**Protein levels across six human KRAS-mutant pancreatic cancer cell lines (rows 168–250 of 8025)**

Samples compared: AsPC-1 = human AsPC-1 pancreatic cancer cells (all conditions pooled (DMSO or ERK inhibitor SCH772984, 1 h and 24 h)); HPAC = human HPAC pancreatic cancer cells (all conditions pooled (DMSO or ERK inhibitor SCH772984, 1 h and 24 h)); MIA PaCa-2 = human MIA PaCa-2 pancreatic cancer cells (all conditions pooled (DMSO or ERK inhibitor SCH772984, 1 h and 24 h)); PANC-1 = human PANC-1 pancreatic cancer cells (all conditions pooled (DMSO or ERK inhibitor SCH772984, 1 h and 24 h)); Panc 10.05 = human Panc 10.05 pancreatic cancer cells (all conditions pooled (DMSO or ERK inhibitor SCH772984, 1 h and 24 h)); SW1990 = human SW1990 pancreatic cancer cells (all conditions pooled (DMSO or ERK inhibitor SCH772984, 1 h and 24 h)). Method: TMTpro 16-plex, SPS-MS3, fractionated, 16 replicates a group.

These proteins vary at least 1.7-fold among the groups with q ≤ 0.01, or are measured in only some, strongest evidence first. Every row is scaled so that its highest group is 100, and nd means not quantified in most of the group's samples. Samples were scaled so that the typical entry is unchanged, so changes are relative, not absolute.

DOCK9 (Dedicator of cytokinesis protein 9): AsPC-1 = 67, HPAC = 98, MIA PaCa-2 = nd, PANC-1 = <1, Panc 10.05 = 20, SW1990 = 100; MYBL2 (Myb-related protein B): AsPC-1 = <1, HPAC = 100, MIA PaCa-2 = 28, PANC-1 = <1, Panc 10.05 = nd, SW1990 = 1; TMEM184B (Transmembrane protein 184B): AsPC-1 = nd, HPAC = 100, MIA PaCa-2 = 28, PANC-1 = 37, Panc 10.05 = 29, SW1990 = <1; PTPRJ (Receptor-type tyrosine-protein phosphatase eta): AsPC-1 = 13, HPAC = 11, MIA PaCa-2 = <1, PANC-1 = 100, Panc 10.05 = 40, SW1990 = 65; AGR2 (Anterior gradient protein 2 homolog): AsPC-1 = 4, HPAC = 100, MIA PaCa-2 = nd, PANC-1 = 80, Panc 10.05 = nd, SW1990 = <1; TMEM59 (Transmembrane protein 59): AsPC-1 = 31, HPAC = 92, MIA PaCa-2 = 12, PANC-1 = nd, Panc 10.05 = 100, SW1990 = <1; RAB27B (Ras-related protein Rab-27B): AsPC-1 = 13, HPAC = 26, MIA PaCa-2 = 100, PANC-1 = nd, Panc 10.05 = <1, SW1990 = 2; PTGIS (Prostacyclin synthase): AsPC-1 = 100, HPAC = nd, MIA PaCa-2 = <1, PANC-1 = 2, Panc 10.05 = nd, SW1990 = nd; PEG10 (Retrotransposon-derived protein PEG10): AsPC-1 = 30, HPAC = 100, MIA PaCa-2 = nd, PANC-1 = <1, Panc 10.05 = nd, SW1990 = 29; CNTLN (Centlein): AsPC-1 = nd, HPAC = 100, MIA PaCa-2 = 6, PANC-1 = nd, Panc 10.05 = nd, SW1990 = <1; B3GNT2 (N-acetyllactosaminide beta-1,3-N-acetylglucosaminyltransferase 2): AsPC-1 = 13, HPAC = 92, MIA PaCa-2 = 100, PANC-1 = 21, Panc 10.05 = 13, SW1990 = <1; TFPI (Tissue factor pathway inhibitor): AsPC-1 = 24, HPAC = 22, MIA PaCa-2 = 100, PANC-1 = 4, Panc 10.05 = 13, SW1990 = <1; PADI1 (Protein-arginine deiminase type-1): AsPC-1 = <1, HPAC = 100, MIA PaCa-2 = nd, PANC-1 = nd, Panc 10.05 = 10, SW1990 = 12; MT2A (Metallothionein-2): AsPC-1 = <1, HPAC = 2, MIA PaCa-2 = 100, PANC-1 = 6, Panc 10.05 = 39, SW1990 = 22; MOCOS (Molybdenum cofactor sulfurase): AsPC-1 = 79, HPAC = 75, MIA PaCa-2 = nd, PANC-1 = nd, Panc 10.05 = 100, SW1990 = <1; CNTNAP3/CNTNAP3B (Contactin-associated protein-like 3): AsPC-1 = nd, HPAC = 100, MIA PaCa-2 = nd, PANC-1 = nd, Panc 10.05 = nd, SW1990 = <1; CDH1 (Cadherin-1): AsPC-1 = 31, HPAC = 60, MIA PaCa-2 = nd, PANC-1 = <1, Panc 10.05 = 100, SW1990 = 87; MTCL1 (Microtubule cross-linking factor 1): AsPC-1 = <1, HPAC = 14, MIA PaCa-2 = 100, PANC-1 = 100, Panc 10.05 = 86, SW1990 = 57; CGN (Cingulin): AsPC-1 = 100, HPAC = 29, MIA PaCa-2 = <1, PANC-1 = 3, Panc 10.05 = 71, SW1990 = 13; YIPF3 (Protein YIPF3): AsPC-1 = 100, HPAC = 17, MIA PaCa-2 = <1, PANC-1 = 45, Panc 10.05 = 16, SW1990 = 8; SAV1 (Protein salvador homolog 1): AsPC-1 = 2, HPAC = 4, MIA PaCa-2 = <1, PANC-1 = 1, Panc 10.05 = 100, SW1990 = 11; ROR1 (Inactive tyrosine-protein kinase transmembrane receptor ROR1): AsPC-1 = <1, HPAC = 100, MIA PaCa-2 = 10, PANC-1 = 2, Panc 10.05 = 3, SW1990 = <1; TSC22D1 (TSC22 domain family protein 1): AsPC-1 = <1, HPAC = 20, MIA PaCa-2 = 100, PANC-1 = 15, Panc 10.05 = 37, SW1990 = 46; ZNF286B (Putative zinc finger protein 286B): AsPC-1 = nd, HPAC = 47, MIA PaCa-2 = <1, PANC-1 = nd, Panc 10.05 = 100, SW1990 = nd; CGREF1 (Cell growth regulator with EF hand domain protein 1): AsPC-1 = <1, HPAC = 35, MIA PaCa-2 = 100, PANC-1 = 42, Panc 10.05 = nd, SW1990 = 12; CARMIL1 (F-actin-uncapping protein LRRC16A): AsPC-1 = 100, HPAC = 42, MIA PaCa-2 = <1, PANC-1 = 2, Panc 10.05 = 79, SW1990 = 43.
GDA (Guanine deaminase): AsPC-1 = 62, HPAC = 100, MIA PaCa-2 = 1, PANC-1 = <1, Panc 10.05 = 34, SW1990 = 49; STOM (Stomatin): AsPC-1 = 46, HPAC = 43, MIA PaCa-2 = nd, PANC-1 = 100, Panc 10.05 = 55, SW1990 = <1; GK/GK3 (Glycerol kinase): AsPC-1 = <1, HPAC = <1, MIA PaCa-2 = 100, PANC-1 = 1, Panc 10.05 = 3, SW1990 = 8; GSE1 (Genetic suppressor element 1): AsPC-1 = <1, HPAC = nd, MIA PaCa-2 = 11, PANC-1 = 100, Panc 10.05 = 14, SW1990 = 6; MELTF (Melanotransferrin): AsPC-1 = <1, HPAC = nd, MIA PaCa-2 = 16, PANC-1 = <1, Panc 10.05 = 100, SW1990 = 57; EOGT (EGF domain-specific O-linked N-acetylglucosamine transferase): AsPC-1 = 6, HPAC = 40, MIA PaCa-2 = <1, PANC-1 = 100, Panc 10.05 = 8, SW1990 = 12; TTF1 (Transcription termination factor 1): AsPC-1 = 98, HPAC = 26, MIA PaCa-2 = 65, PANC-1 = 100, Panc 10.05 = <1, SW1990 = 25; SIN3B (Paired amphipathic helix protein Sin3b): AsPC-1 = <1, HPAC = 48, MIA PaCa-2 = 100, PANC-1 = 69, Panc 10.05 = 37, SW1990 = 94; EPDR1 (Mammalian ependymin-related protein 1): AsPC-1 = 23, HPAC = <1, MIA PaCa-2 = 70, PANC-1 = 100, Panc 10.05 = 36, SW1990 = nd; CEP44 (Centrosomal protein of 44 kDa): AsPC-1 = 9, HPAC = 22, MIA PaCa-2 = 5, PANC-1 = <1, Panc 10.05 = 100, SW1990 = 12; SLC4A7 (Sodium bicarbonate cotransporter 3): AsPC-1 = 6, HPAC = 91, MIA PaCa-2 = 56, PANC-1 = 100, Panc 10.05 = <1, SW1990 = 11; GPRC5B (G-protein coupled receptor family C group 5 member B): AsPC-1 = nd, HPAC = nd, MIA PaCa-2 = nd, PANC-1 = <1, Panc 10.05 = nd, SW1990 = 100; PTBP2 (Polypyrimidine tract-binding protein 2): AsPC-1 = 3, HPAC = 100, MIA PaCa-2 = <1, PANC-1 = 2, Panc 10.05 = 1, SW1990 = 3; CNN3 (Calponin-3): AsPC-1 = <1, HPAC = 10, MIA PaCa-2 = 6, PANC-1 = 17, Panc 10.05 = 100, SW1990 = 54; IFI35 (Interferon-induced 35 kDa protein): AsPC-1 = 62, HPAC = <1, MIA PaCa-2 = 23, PANC-1 = 46, Panc 10.05 = 100, SW1990 = 54; NMRAL1 (NmrA-like family domain-containing protein 1): AsPC-1 = 100, HPAC = 17, MIA PaCa-2 = 37, PANC-1 = 34, Panc 10.05 = 48, SW1990 = <1; CAVIN3 (Caveolae-associated protein 3): AsPC-1 = 1, HPAC = 2, MIA PaCa-2 = <1, PANC-1 = 83, Panc 10.05 = 44, SW1990 = 100; SZT2 (KICSTOR complex protein SZT2): AsPC-1 = 2, HPAC = 100, MIA PaCa-2 = 45, PANC-1 = 23, Panc 10.05 = nd, SW1990 = <1; CIB1 (Calcium and integrin-binding protein 1): AsPC-1 = 50, HPAC = 100, MIA PaCa-2 = <1, PANC-1 = 17, Panc 10.05 = 75, SW1990 = 14; ANK1 (Ankyrin-1): AsPC-1 = 29, HPAC = 4, MIA PaCa-2 = 100, PANC-1 = 15, Panc 10.05 = <1, SW1990 = 46; TP53 (Cellular tumor antigen p53): AsPC-1 = nd, HPAC = nd, MIA PaCa-2 = 100, PANC-1 = 16, Panc 10.05 = <1, SW1990 = 57; SNCG (Gamma-synuclein): AsPC-1 = 17, HPAC = <1, MIA PaCa-2 = 100, PANC-1 = 1, Panc 10.05 = 74, SW1990 = 35; PROSER2 (Proline and serine-rich protein 2): AsPC-1 = 12, HPAC = 14, MIA PaCa-2 = 3, PANC-1 = <1, Panc 10.05 = 100, SW1990 = 34; CRABP2 (Cellular retinoic acid-binding protein 2): AsPC-1 = <1, HPAC = 16, MIA PaCa-2 = nd, PANC-1 = 32, Panc 10.05 = 100, SW1990 = 23; SELENBP1 (Methanethiol oxidase): AsPC-1 = 100, HPAC = nd, MIA PaCa-2 = 19, PANC-1 = <1, Panc 10.05 = nd, SW1990 = nd; TUBB6 (Tubulin beta-6 chain): AsPC-1 = 17, HPAC = <1, MIA PaCa-2 = 63, PANC-1 = 100, Panc 10.05 = 68, SW1990 = 46.
RPS6KA5 (Ribosomal protein S6 kinase alpha-5): AsPC-1 = 79, HPAC = <1, MIA PaCa-2 = 14, PANC-1 = nd, Panc 10.05 = 72, SW1990 = 100; EPPK1 (Epiplakin): AsPC-1 = 3, HPAC = 88, MIA PaCa-2 = <1, PANC-1 = 10, Panc 10.05 = 42, SW1990 = 100; ALDH3A1 (Aldehyde dehydrogenase, dimeric NADP-preferring): AsPC-1 = 47, HPAC = 32, MIA PaCa-2 = 3, PANC-1 = <1, Panc 10.05 = <1, SW1990 = 100; BDH1 (D-beta-hydroxybutyrate dehydrogenase, mitochondrial): AsPC-1 = 100, HPAC = 3, MIA PaCa-2 = 2, PANC-1 = <1, Panc 10.05 = nd, SW1990 = 1; TBC1D20 (TBC1 domain family member 20): AsPC-1 = 7, HPAC = 66, MIA PaCa-2 = 8, PANC-1 = 100, Panc 10.05 = 9, SW1990 = <1; SORBS2 (Sorbin and SH3 domain-containing protein 2): AsPC-1 = nd, HPAC = 100, MIA PaCa-2 = nd, PANC-1 = <1, Panc 10.05 = 2, SW1990 = 8; PTK2B (Protein-tyrosine kinase 2-beta): AsPC-1 = 100, HPAC = 78, MIA PaCa-2 = <1, PANC-1 = 2, Panc 10.05 = 14, SW1990 = 42; NRAS (GTPase NRas): AsPC-1 = 5, HPAC = 12, MIA PaCa-2 = <1, PANC-1 = 2, Panc 10.05 = nd, SW1990 = 100; CCDC127 (Coiled-coil domain-containing protein 127): AsPC-1 = 44, HPAC = 100, MIA PaCa-2 = 3, PANC-1 = <1, Panc 10.05 = 16, SW1990 = 23; INPP4B (Inositol polyphosphate 4-phosphatase type II): AsPC-1 = 13, HPAC = 100, MIA PaCa-2 = <1, PANC-1 = 1, Panc 10.05 = 7, SW1990 = 24; PPP1R13L (RelA-associated inhibitor): AsPC-1 = 46, HPAC = 72, MIA PaCa-2 = <1, PANC-1 = 18, Panc 10.05 = 81, SW1990 = 100; CEP170B (Centrosomal protein of 170 kDa protein B): AsPC-1 = 66, HPAC = 100, MIA PaCa-2 = 68, PANC-1 = <1, Panc 10.05 = 4, SW1990 = 74; LMO4 (LIM domain transcription factor LMO4): AsPC-1 = 100, HPAC = 17, MIA PaCa-2 = nd, PANC-1 = 63, Panc 10.05 = nd, SW1990 = <1; KSR1 (Kinase suppressor of Ras 1): AsPC-1 = 100, HPAC = nd, MIA PaCa-2 = 10, PANC-1 = nd, Panc 10.05 = nd, SW1990 = <1; NEK1 (Serine/threonine-protein kinase Nek1): AsPC-1 = 24, HPAC = <1, MIA PaCa-2 = nd, PANC-1 = 20, Panc 10.05 = 100, SW1990 = 5; ITPK1 (Inositol-tetrakisphosphate 1-kinase): AsPC-1 = 43, HPAC = 43, MIA PaCa-2 = 5, PANC-1 = <1, Panc 10.05 = 3, SW1990 = 100; SGSH (N-sulphoglucosamine sulphohydrolase): AsPC-1 = 33, HPAC = nd, MIA PaCa-2 = 64, PANC-1 = 100, Panc 10.05 = <1, SW1990 = <1; WDR47 (WD repeat-containing protein 47): AsPC-1 = 7, HPAC = <1, MIA PaCa-2 = 85, PANC-1 = 100, Panc 10.05 = 24, SW1990 = 25; GRHL2 (Grainyhead-like protein 2 homolog): AsPC-1 = nd, HPAC = 100, MIA PaCa-2 = <1, PANC-1 = 6, Panc 10.05 = 44, SW1990 = 18; ITGB2 (Integrin beta-2): AsPC-1 = <1, HPAC = 44, MIA PaCa-2 = nd, PANC-1 = nd, Panc 10.05 = nd, SW1990 = 100; ALPG (Alkaline phosphatase, germ cell type): AsPC-1 = 30, HPAC = 100, MIA PaCa-2 = nd, PANC-1 = 30, Panc 10.05 = nd, SW1990 = <1; DSG2 (Desmoglein-2): AsPC-1 = 100, HPAC = 50, MIA PaCa-2 = <1, PANC-1 = 3, Panc 10.05 = 58, SW1990 = 48; GRK6 (G protein-coupled receptor kinase 6): AsPC-1 = 3, HPAC = 3, MIA PaCa-2 = 7, PANC-1 = nd, Panc 10.05 = 100, SW1990 = <1; CDC6 (Cell division control protein 6 homolog): AsPC-1 = nd, HPAC = <1, MIA PaCa-2 = 1, PANC-1 = 100, Panc 10.05 = nd, SW1990 = 40; WDR81 (WD repeat-containing protein 81): AsPC-1 = 6, HPAC = 3, MIA PaCa-2 = 100, PANC-1 = 12, Panc 10.05 = <1, SW1990 = 3; ADH1C/ADH1B/ADH1A (Alcohol dehydrogenase 1C): AsPC-1 = nd, HPAC = 100, MIA PaCa-2 = nd, PANC-1 = 33, Panc 10.05 = <1, SW1990 = 40.
SYNPO (Synaptopodin): AsPC-1 = nd, HPAC = <1, MIA PaCa-2 = nd, PANC-1 = 46, Panc 10.05 = nd, SW1990 = 100; IFT81 (Intraflagellar transport protein 81 homolog): AsPC-1 = 5, HPAC = <1, MIA PaCa-2 = 100, PANC-1 = 17, Panc 10.05 = nd, SW1990 = 16; GGT7 (Glutathione hydrolase 7): AsPC-1 = nd, HPAC = 4, MIA PaCa-2 = nd, PANC-1 = <1, Panc 10.05 = 100, SW1990 = 9; WDR19 (WD repeat-containing protein 19): AsPC-1 = <1, HPAC = 28, MIA PaCa-2 = 100, PANC-1 = 32, Panc 10.05 = nd, SW1990 = 33; ERBB2 (Receptor tyrosine-protein kinase erbB-2): AsPC-1 = 32, HPAC = 100, MIA PaCa-2 = 33, PANC-1 = <1, Panc 10.05 = 17, SW1990 = 28.